**Metabolites in basolateral medium of differentiated human bronchial epithelial cultures over 24 h of rhinovirus C15 or mock infection**

Primary human bronchial epithelial cells from lung donors were differentiated at an air-liquid interface, then infected with human rhinovirus C15 or mock-infected. The basolateral medium was sampled 4, 12 and 24 h later, and small polar metabolites were measured by HILIC LC-MS in negative mode. Rhinovirus C is a common-cold virus that replicates in airway epithelium and remodels host membranes and lipid metabolism to build its replication sites. Levels in the medium reflect what the cells release or take up over time, not what they contain.

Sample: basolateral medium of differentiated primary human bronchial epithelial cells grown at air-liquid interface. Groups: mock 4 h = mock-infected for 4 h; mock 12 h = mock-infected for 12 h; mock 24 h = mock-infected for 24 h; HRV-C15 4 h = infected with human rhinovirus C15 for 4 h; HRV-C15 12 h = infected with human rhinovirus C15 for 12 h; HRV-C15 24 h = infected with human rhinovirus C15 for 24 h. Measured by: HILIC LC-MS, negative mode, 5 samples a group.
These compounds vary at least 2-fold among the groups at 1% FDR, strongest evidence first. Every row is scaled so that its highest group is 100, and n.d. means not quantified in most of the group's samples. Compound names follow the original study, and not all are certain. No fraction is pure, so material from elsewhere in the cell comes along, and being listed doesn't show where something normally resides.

metabolite	mock 4 h	mock 12 h	mock 24 h	HRV-C15 4 h	HRV-C15 12 h	HRV-C15 24 h
Xanthine	12	49	95	14	49	100
N-Acetylmethionine	17	52	100	15	53	84
3-Hydroxybutyric acid	18	48	71	20	54	100
Uridine	20	50	100	20	46	100
Cytidine	12	44	98	13	48	100
Phosphoethanolamine	28	46	57	24	51	100
Creatine	32	54	79	32	59	100

Xanthine, uridine, cytidine, creatine and N-acetylmethionine rise steadily from 4 to 24 h in both mock and infected cultures, which fits gradual release of purine and nucleoside breakdown products and other metabolites into the medium. 3-Hydroxybutyric acid and phosphoethanolamine are notably higher at 24 h after infection than in the matched mock cultures. Phosphoethanolamine feeds the synthesis of phosphatidylethanolamine, a membrane lipid.